Protein levels in parental, estrogen-deprived and tamoxifen-resistant human MCF7 cells during EGF stimulation (1 to 87 of 2784)

Human MCF7 breast cancer cells, either parental or adapted to long-term estrogen deprivation (LTED, a model of aromatase-inhibitor resistance) or to 4-hydroxytamoxifen (TAMR), were serum-starved for 24 h and stimulated with 5 nM EGF for up to 120 min. EGF activates its receptor and downstream RAS–ERK, PI3K–AKT and RAC–PAK1 signalling. Whole-cell total protein was measured at each time point.

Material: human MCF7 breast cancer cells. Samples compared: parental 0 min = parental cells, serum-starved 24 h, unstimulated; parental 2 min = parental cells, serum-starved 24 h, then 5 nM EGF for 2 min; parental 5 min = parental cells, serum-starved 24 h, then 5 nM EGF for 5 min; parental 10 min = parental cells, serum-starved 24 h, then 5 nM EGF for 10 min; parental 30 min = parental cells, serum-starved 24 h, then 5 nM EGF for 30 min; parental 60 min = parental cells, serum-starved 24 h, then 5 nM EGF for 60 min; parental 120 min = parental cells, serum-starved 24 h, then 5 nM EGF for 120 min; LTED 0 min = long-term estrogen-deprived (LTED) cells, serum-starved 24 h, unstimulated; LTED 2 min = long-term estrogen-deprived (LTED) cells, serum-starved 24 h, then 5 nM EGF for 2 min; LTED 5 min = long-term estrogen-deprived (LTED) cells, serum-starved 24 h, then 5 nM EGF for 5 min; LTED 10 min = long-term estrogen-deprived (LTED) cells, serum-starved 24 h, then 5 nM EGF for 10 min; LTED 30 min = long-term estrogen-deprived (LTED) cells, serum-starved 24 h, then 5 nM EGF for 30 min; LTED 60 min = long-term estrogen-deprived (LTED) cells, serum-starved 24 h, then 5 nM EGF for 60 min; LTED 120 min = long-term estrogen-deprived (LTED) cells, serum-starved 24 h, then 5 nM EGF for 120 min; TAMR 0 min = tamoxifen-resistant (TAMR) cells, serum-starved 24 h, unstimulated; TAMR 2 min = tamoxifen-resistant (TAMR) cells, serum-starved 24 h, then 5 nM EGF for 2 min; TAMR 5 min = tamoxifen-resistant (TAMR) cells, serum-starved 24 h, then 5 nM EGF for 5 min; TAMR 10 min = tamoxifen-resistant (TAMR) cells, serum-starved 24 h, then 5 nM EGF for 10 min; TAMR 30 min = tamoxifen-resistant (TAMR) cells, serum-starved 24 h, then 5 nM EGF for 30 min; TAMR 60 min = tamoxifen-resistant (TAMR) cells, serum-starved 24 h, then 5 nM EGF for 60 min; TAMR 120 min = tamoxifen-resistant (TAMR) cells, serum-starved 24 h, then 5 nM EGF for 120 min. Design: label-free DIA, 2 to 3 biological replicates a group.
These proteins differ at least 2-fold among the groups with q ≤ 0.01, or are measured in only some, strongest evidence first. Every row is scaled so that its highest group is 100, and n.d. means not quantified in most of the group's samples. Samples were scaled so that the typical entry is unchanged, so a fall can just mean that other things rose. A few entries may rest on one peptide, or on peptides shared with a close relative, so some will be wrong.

| Gene name | Accession | parental 0 min | parental 2 min | parental 5 min | parental 10 min | parental 30 min | parental 60 min | parental 120 min | LTED 0 min | LTED 2 min | LTED 5 min | LTED 10 min | LTED 30 min | LTED 60 min | LTED 120 min | TAMR 0 min | TAMR 2 min | TAMR 5 min | TAMR 10 min | TAMR 30 min | TAMR 60 min | TAMR 120 min |
| --- | --- | --- | --- | --- | --- | --- | --- | --- | --- | --- | --- | --- | --- | --- | --- | --- | --- | --- | --- | --- | --- | --- |
| CA2 | P00918 | 95 | 92 | 97 | 98 | 98 | 98 | 100 | 2 | 2 | 2 | 2 | 2 | 2 | 2 | 15 | 15 | 14 | 16 | 16 | 15 | 16 |
| SPPL2A | Q8TCT8 | 4 | 4 | 4 | 5 | 4 | 4 | 4 | 94 | 100 | 92 | 97 | 94 | 95 | 92 | 3 | 2 | 3 | 2 | 2 | 2 | 3 |
| PDZK1 | Q5T2W1 | 83 | 95 | 90 | 100 | 79 | 82 | 99 | <1 | <1 | <1 | <1 | <1 | <1 | <1 | n.d. | n.d. | n.d. | n.d. | n.d. | n.d. | n.d. |
| USP8 | P40818 | 5 | 5 | 5 | 5 | 4 | 4 | 5 | 100 | 97 | 95 | 97 | 97 | 92 | 95 | 4 | 3 | 4 | 4 | 4 | 4 | 4 |
| PADI2 | Q9Y2J8 | 92 | 97 | 98 | 98 | 100 | 96 | 98 | n.d. | 2 | 3 | 3 | n.d. | 5 | n.d. | 62 | 63 | 74 | 71 | 68 | 65 | 72 |
| LYSMD2 | Q8IV50 | 6 | 5 | 5 | 6 | 5 | 6 | 6 | 100 | 90 | 89 | 91 | 98 | 95 | 100 | 4 | 4 | 4 | 4 | 4 | 4 | 4 |
| CYP1B1 | Q16678 | 15 | 17 | 17 | 17 | 17 | 17 | 17 | 23 | 95 | 99 | 96 | 97 | 100 | 95 | <1 | 1 | 3 | 2 | 2 | 2 | 3 |
| KYNU | Q16719 | 98 | 88 | 100 | 93 | 97 | 94 | 91 | 81 | 81 | 85 | 85 | 83 | 86 | 78 | 5 | 5 | 4 | 5 | 5 | 5 | 5 |
| MYO5A | Q9Y4I1 | 7 | 7 | 7 | 7 | 7 | 8 | 7 | 87 | 100 | 95 | 92 | 96 | 94 | 95 | 4 | 5 | 5 | 5 | 4 | 5 | 5 |
| AGR2 | O95994 | 4 | 5 | 5 | 5 | 4 | 4 | 4 | 100 | 99 | 100 | 97 | 96 | 96 | 100 | 20 | 26 | 21 | 19 | 19 | 19 | 19 |
| MARCKS | P29966 | 20 | 20 | 20 | 21 | 20 | 17 | 20 | 90 | 94 | 95 | 100 | 92 | 86 | 93 | 5 | 6 | 6 | 5 | 5 | 5 | 5 |
| BASP1 | P80723 | 5 | 5 | 5 | 5 | 5 | 5 | 4 | 87 | 86 | 85 | 99 | 98 | 91 | 100 | 12 | 12 | 11 | 9 | 9 | 8 | 10 |
| HSPB8 | Q9UJY1 | 94 | 100 | 94 | 93 | 94 | 93 | 92 | 5 | 5 | 5 | 6 | 5 | 5 | 6 | 10 | 10 | 8 | 10 | 9 | 7 | 9 |
| SLC27A2 | O14975 | 9 | 9 | 9 | 10 | 9 | 9 | 9 | 97 | 97 | 94 | 97 | 98 | 100 | 96 | 5 | 6 | 6 | 6 | 5 | 5 | 5 |
| DTWD1 | Q8N5C7 | 3 | 3 | 3 | 3 | 3 | 3 | 3 | 21 | 20 | 100 | 99 | 96 | 97 | 95 | n.d. | 3 | 3 | 3 | 3 | 2 | 3 |
| SLC26A2 | P50443 | 87 | 77 | 80 | 82 | 86 | 86 | 100 | 3 | n.d. | 8 | n.d. | 8 | n.d. | 5 | 5 | 6 | 6 | 5 | 5 | 5 | 4 |
| MYO5C | Q9NQX4 | 9 | 8 | 9 | 9 | 9 | 9 | 9 | 100 | 99 | 98 | 97 | 97 | 97 | 94 | 5 | 5 | 6 | 5 | 5 | 5 | 6 |
| SH3BGRL2 | Q9UJC5 | 4 | 6 | 3 | 4 | 5 | 4 | 5 | 84 | 95 | 93 | 88 | 93 | 88 | 100 | 39 | 38 | 45 | 41 | 45 | 44 | 38 |
| NOS1AP | O75052 | 91 | 90 | 100 | 97 | 97 | 91 | 98 | 12 | 14 | 9 | 20 | 10 | 10 | 12 | n.d. | n.d. | n.d. | n.d. | n.d. | n.d. | 1 |
| ARPP19 | P56211 | 6 | 5 | 6 | 5 | 5 | 4 | 4 | 90 | 100 | 78 | 86 | 80 | 77 | 84 | 6 | 5 | 5 | 5 | 5 | 3 | 6 |
| ASS1 | P00966 | 93 | 92 | 96 | 97 | 98 | 95 | 100 | 20 | 18 | 20 | 19 | 21 | 19 | 18 | 6 | 6 | 6 | 7 | 7 | 7 | 6 |
| MOCS2 | O96007 | 96 | 99 | 93 | 93 | 96 | 100 | 95 | 11 | 11 | 10 | 10 | 9 | 9 | 10 | 7 | 6 | 7 | 7 | 7 | 7 | 7 |
| L1CAM | P32004 | 4 | 3 | 3 | 4 | 2 | n.d. | n.d. | 11 | 10 | 11 | 14 | 11 | 12 | 12 | 79 | 100 | 85 | 81 | 85 | 82 | 78 |
| SCD | O00767 | 20 | 19 | 23 | 22 | 23 | 22 | 25 | 94 | 88 | 94 | 92 | 100 | 85 | 90 | 2 | 3 | 6 | 4 | 4 | 5 | 4 |
| CA8 | P35219 | 85 | 88 | 86 | 81 | 85 | 92 | 83 | 89 | 90 | 94 | 90 | 97 | 100 | 94 | 8 | 8 | 9 | 6 | 9 | 7 | 9 |
| EPB41L2 | O43491 | 18 | 18 | 19 | 17 | 18 | 17 | 18 | 69 | 93 | 100 | 99 | 96 | 96 | 96 | 8 | 8 | 7 | 8 | 9 | 8 | 9 |
| TNS3 | Q68CZ2 | 6 | 8 | 7 | 8 | 7 | 8 | 7 | 33 | 27 | 32 | 31 | 29 | 30 | 28 | 96 | 95 | 80 | 99 | 100 | 100 | 94 |
| POF1B | Q8WVV4 | 86 | 91 | 96 | 100 | 96 | 82 | 77 | 10 | 8 | 9 | 9 | 8 | 8 | 8 | 8 | 6 | 8 | 8 | 9 | 5 | 7 |
| FDFT1 | P37268 | 93 | 87 | 92 | 94 | 94 | 95 | 100 | 56 | 57 | 57 | 62 | 58 | 61 | 59 | 7 | 8 | 10 | 8 | 8 | 8 | 8 |
| TMOD2 | Q9NZR1 | 3 | n.d. | 4 | n.d. | 3 | 4 | n.d. | 81 | 76 | 56 | 65 | 63 | 99 | 100 | 12 | 11 | 10 | 10 | 13 | 12 | 11 |
| PCLAF | Q15004 | 43 | 49 | 46 | 48 | 51 | 48 | 63 | 78 | 75 | 80 | 85 | 80 | 81 | 100 | 8 | 7 | 7 | 10 | 9 | 8 | 10 |
| ADIRF | Q15847 | 60 | 64 | 55 | 57 | 62 | 53 | 50 | 4 | 5 | 4 | 5 | 4 | 4 | 8 | 98 | 93 | 85 | 86 | 97 | 81 | 100 |
| TUBB3 | Q13509 | 93 | 100 | 93 | 90 | 93 | 86 | 85 | 29 | 29 | 28 | 28 | 29 | 27 | 27 | 7 | 7 | 7 | 7 | 8 | 7 | 7 |
| SMPDL3B | Q92485 | 80 | 93 | 90 | 92 | 93 | 100 | 81 | 13 | 14 | 13 | 10 | 11 | 11 | 10 | 11 | 10 | 10 | 9 | 9 | 10 | 8 |
| S100A14 | Q9HCY8 | 100 | 97 | 97 | 100 | 97 | 90 | 82 | 14 | 12 | 13 | 11 | 11 | 10 | 10 | 13 | 10 | 10 | 10 | 9 | 7 | 8 |
| DCLK1 | O15075 | 14 | 15 | 14 | 16 | 13 | 14 | 13 | 34 | 32 | 92 | 96 | 100 | 93 | 95 | 5 | 3 | n.d. | 7 | 3 | 3 | 4 |
| SDSL | Q96GA7 | 51 | 51 | 49 | 51 | 53 | 58 | 52 | 84 | 91 | 100 | 99 | 96 | 98 | 97 | 7 | 7 | 9 | 7 | 8 | 7 | 8 |
| PPM1E | Q8WY54 | 90 | 93 | 89 | 94 | 100 | 100 | 99 | 29 | 28 | 31 | 26 | 28 | 29 | 30 | 5 | 6 | 5 | 5 | n.d. | 11 | 4 |
| ANKMY2 | Q8IV38 | 16 | 15 | 15 | 14 | 15 | 14 | 15 | 46 | 41 | 43 | 85 | 95 | 98 | 100 | n.d. | n.d. | 4 | 2 | 3 | n.d. | 4 |
| DMXL2 | Q8TDJ6 | 14 | 13 | 13 | 14 | 14 | 13 | 14 | 37 | 96 | 98 | 91 | 100 | 97 | 90 | 10 | 7 | 8 | 5 | 6 | 6 | 5 |
| CLIC3 | O95833 | 94 | 100 | 99 | 98 | 96 | 98 | 97 | 6 | 6 | 6 | 5 | 6 | 5 | 5 | 6 | 5 | 8 | 6 | 7 | 7 | 8 |
| FLNA | P21333 | 10 | 10 | 9 | 10 | 9 | 10 | 9 | 100 | 92 | 96 | 93 | 93 | 95 | 96 | 58 | 57 | 48 | 60 | 58 | 61 | 58 |
| PALS2 | Q9NZW5 | 27 | 29 | 28 | 29 | 29 | 27 | 28 | 99 | 98 | 96 | 93 | 98 | 100 | 96 | 11 | 11 | 11 | 9 | 11 | 11 | 10 |
| GREB1 | Q4ZG55 | 94 | 91 | 100 | 90 | 95 | 98 | 94 | 3 | 3 | 3 | 4 | 3 | 4 | 4 | n.d. | n.d. | n.d. | n.d. | n.d. | n.d. | n.d. |
| FUT8 | Q9BYC5 | 11 | 10 | 11 | 12 | 10 | 10 | 12 | 95 | 100 | 100 | 94 | 97 | 92 | 93 | 14 | 16 | 15 | 14 | 14 | 13 | 14 |
| GDAP1 | Q8TB36 | 11 | 10 | 10 | 10 | 11 | 10 | 10 | 85 | 100 | 89 | 88 | 89 | 89 | 85 | 13 | 15 | 16 | 14 | 14 | 15 | 14 |
| B4GALT1 | P15291 | 96 | 98 | 97 | 97 | 90 | 100 | 95 | 17 | 15 | 10 | 13 | 12 | 12 | 15 | 78 | 73 | 73 | 76 | 78 | 76 | 77 |
| RAB27A | P51159 | 13 | 10 | 11 | 10 | 10 | 12 | 10 | 91 | 94 | 96 | 93 | 92 | 100 | 91 | 17 | 16 | 17 | 16 | 16 | 16 | 15 |
| ITGA2 | P17301 | 98 | 93 | 94 | 100 | 94 | 97 | 97 | 12 | 11 | 11 | 11 | 11 | 11 | 11 | 16 | 18 | 20 | 17 | 17 | 17 | 17 |
| TTC39A | Q5SRH9 | 85 | 73 | 100 | 93 | 90 | 97 | 97 | 17 | 16 | 18 | 16 | 18 | 17 | 15 | 13 | 11 | 14 | 13 | 13 | 12 | 12 |
| IFITM3 | Q01628 | 100 | 93 | 91 | 95 | 92 | 93 | 100 | 11 | 10 | 11 | 11 | 11 | 10 | 11 | 12 | 15 | 11 | 11 | 12 | 11 | 11 |
| ABCC4 | O15439 | 22 | 19 | 20 | 21 | 19 | 19 | 20 | 10 | 14 | 14 | 18 | 16 | 16 | 16 | 86 | 88 | 100 | 83 | 95 | 88 | 87 |
| HPDL | Q96IR7 | 40 | 40 | 39 | 37 | 37 | 39 | 40 | 13 | 12 | 13 | 12 | 13 | 13 | 12 | 85 | 100 | 94 | 88 | 93 | 88 | 88 |
| SCIN | Q9Y6U3 | 33 | 29 | 32 | 33 | 32 | 32 | 32 | 12 | 10 | 11 | 11 | 11 | 11 | 11 | 89 | 86 | 94 | 95 | 98 | 92 | 100 |
| GOLM1 | Q8NBJ4 | 59 | 57 | 61 | 48 | 60 | 56 | 52 | 3 | n.d. | 9 | 8 | 10 | 6 | 6 | 84 | 99 | 100 | 87 | 86 | 67 | 97 |
| AP4E1 | Q9UPM8 | 14 | 15 | 16 | 16 | 15 | 16 | 17 | 93 | 96 | 93 | 94 | 100 | 97 | 84 | 13 | 12 | 12 | 14 | 14 | 13 | 14 |
| TMOD3 | Q9NYL9 | 13 | 13 | 13 | 12 | 13 | 13 | 12 | 99 | 97 | 96 | 99 | 98 | 100 | 100 | 15 | 15 | 15 | 15 | 16 | 15 | 15 |
| CD44 | P16070 | 53 | 51 | 52 | 47 | 53 | 58 | 49 | 100 | 84 | 94 | 96 | 90 | 94 | 92 | 14 | 14 | 13 | 12 | 14 | 14 | 14 |
| CCND1 | P24385 | 61 | 68 | 64 | 64 | 69 | 86 | 80 | 43 | 64 | 63 | 62 | 67 | 80 | 100 | 6 | 8 | 17 | 8 | 12 | 8 | 16 |
| LGALS3BP | Q08380 | 100 | 94 | 96 | 91 | 96 | 96 | 99 | 13 | 14 | 13 | 13 | 13 | 14 | 13 | 58 | 59 | 60 | 59 | 63 | 60 | 60 |
| ACSL3 | O95573 | 14 | 14 | 14 | 14 | 13 | 14 | 14 | 97 | 96 | 97 | 99 | 95 | 95 | 100 | 13 | 14 | 15 | 14 | 13 | 14 | 13 |
| CCDC126 | Q96EE4 | 10 | 10 | 13 | 9 | 14 | 14 | 13 | 29 | 98 | 89 | 80 | 100 | 89 | 94 | 6 | 8 | 9 | 7 | 8 | 8 | 7 |
| TTC9 | Q92623 | 14 | 8 | 9 | 11 | 14 | 14 | 10 | 69 | 68 | 68 | 65 | 68 | 63 | 64 | 96 | 86 | 83 | 94 | 94 | 98 | 100 |
| LMCD1 | Q9NZU5 | 14 | 14 | 13 | 14 | 14 | 14 | 14 | 96 | 100 | 96 | 95 | 97 | 99 | 99 | 11 | 10 | 11 | 10 | 11 | 11 | 11 |
| QPRT | Q15274 | 93 | 94 | 95 | 92 | 94 | 100 | 93 | 8 | 14 | 8 | 18 | 18 | 17 | 20 | n.d. | 5 | 8 | 7 | 7 | n.d. | 8 |
| CYP51A1 | Q16850 | 34 | 32 | 38 | 35 | 38 | 40 | 38 | 87 | 92 | 94 | 97 | 98 | 98 | 100 | 14 | 16 | 21 | 16 | 18 | 15 | 17 |
| AP4B1 | Q9Y6B7 | 19 | 18 | 18 | 20 | 19 | 20 | 22 | 88 | 91 | 100 | 97 | 98 | 99 | 85 | 14 | 14 | 16 | 16 | 17 | 16 | 17 |
| LGALS1 | P09382 | 91 | 99 | 92 | 89 | 98 | 100 | 97 | 42 | 48 | 42 | 43 | 46 | 43 | 42 | 11 | 11 | 10 | 11 | 11 | 12 | 12 |
| HMGCS1 | Q01581 | 18 | 17 | 17 | 18 | 18 | 19 | 19 | 91 | 89 | 95 | 99 | 91 | 99 | 100 | 14 | 14 | 14 | 14 | 15 | 15 | 14 |
| EEF1A2 | Q05639 | 18 | 14 | 15 | 17 | 16 | 16 | 18 | 91 | 96 | 92 | 91 | 91 | 93 | 90 | 86 | 88 | 82 | 91 | 100 | 94 | 97 |
| RCN1 | Q15293 | 57 | 52 | 59 | 55 | 55 | 58 | 56 | 16 | 15 | 15 | 14 | 15 | 14 | 14 | 83 | 97 | 100 | 80 | 81 | 77 | 89 |
| NOP2 | P46087 | 38 | 37 | 36 | 38 | 34 | 34 | 34 | 19 | 18 | 18 | 17 | 16 | 14 | 14 | 99 | 100 | 95 | 87 | 84 | 86 | 84 |
| EEIG2 | Q5T8I3 | 85 | 97 | 85 | 90 | 100 | 92 | 92 | 42 | 43 | 53 | 60 | 53 | 57 | 54 | 15 | 15 | 6 | 12 | 13 | n.d. | 10 |
| PLOD2 | O00469 | 92 | 93 | 92 | 92 | 93 | 100 | 95 | 22 | 22 | 21 | 22 | 22 | 22 | 23 | 16 | 18 | 16 | 15 | 15 | 14 | 16 |
| ARFGEF3 | Q5TH69 | 15 | 15 | 14 | 16 | 15 | 16 | 15 | 93 | 92 | 95 | 94 | 100 | 96 | 94 | 37 | 37 | 44 | 40 | 42 | 38 | 42 |
| RIT1 | Q92963 | 10 | 7 | n.d. | 9 | 9 | n.d. | 10 | 8 | 8 | 10 | n.d. | 10 | 14 | 13 | 85 | 75 | 63 | 92 | 91 | 100 | 92 |
| HNMT | P50135 | 88 | 96 | 91 | 88 | 96 | 100 | 94 | n.d. | n.d. | n.d. | n.d. | n.d. | n.d. | n.d. | 8 | 9 | 8 | 10 | 11 | 9 | 10 |
| CENPV | Q7Z7K6 | 13 | 15 | 12 | 11 | 13 | 12 | 14 | 43 | 40 | 39 | 40 | 36 | 38 | 42 | 100 | 89 | 87 | 82 | 88 | 96 | 99 |
| EGR3 | Q06889 | 91 | 79 | 85 | 82 | 96 | 100 | 90 | n.d. | n.d. | 1 | n.d. | 3 | 9 | 19 | n.d. | n.d. | n.d. | n.d. | n.d. | n.d. | n.d. |
| TXNIP | Q9H3M7 | 92 | 93 | 100 | 96 | 98 | 87 | 83 | 33 | 36 | 36 | 33 | 36 | 35 | 33 | 12 | 11 | 17 | 11 | 14 | 15 | 11 |
| FKBP10 | Q96AY3 | 16 | 17 | 16 | 18 | 18 | 15 | 18 | 100 | 91 | 93 | 95 | 87 | 94 | 92 | 38 | 43 | 40 | 36 | 37 | 39 | 36 |
| UGDH | O60701 | 14 | 16 | 15 | 15 | 15 | 16 | 15 | 99 | 96 | 100 | 95 | 98 | 100 | 98 | 32 | 32 | 33 | 33 | 33 | 32 | 31 |
| SEMA4C | Q9C0C4 | 100 | 95 | 97 | 95 | 95 | 99 | 99 | 18 | 18 | 18 | 17 | 16 | 17 | 17 | 18 | 17 | 20 | 18 | 20 | 16 | 19 |
| PYGL | P06737 | 20 | 19 | 21 | 17 | 17 | 21 | 18 | 50 | 79 | 96 | 94 | 95 | 100 | 99 | 9 | 8 | 6 | 6 | 8 | 9 | 5 |
| ACSL1 | P33121 | 80 | 80 | 83 | 80 | 81 | 84 | 81 | 18 | 16 | 16 | 18 | 16 | 17 | 16 | 93 | 95 | 98 | 95 | 100 | 99 | 97 |
| CORO1A | P31146 | 100 | 98 | 93 | 91 | 95 | 91 | 87 | 24 | 26 | 23 | 23 | 22 | 23 | 21 | 17 | 18 | 13 | 16 | 17 | 16 | 17 |
| TSPAN13 | O95857 | 32 | 40 | 34 | 34 | 41 | 38 | 37 | 88 | 74 | 91 | 97 | 100 | 95 | 83 | 10 | 12 | 15 | 16 | 14 | 12 | 15 |

Total protein levels stay essentially flat across the EGF time course within each line, so the profile mainly separates the three cell lines. Carbonic anhydrase 2, argininosuccinate synthase and HSPB8 are highest in parental cells, and the estrogen-induced PDZK1 is near zero in LTED and not detected in TAMR. USP8, SPPL2A, MYO5A, AGR2 and stearoyl-CoA desaturase are highest in LTED, and L1CAM and tensin-3 in TAMR.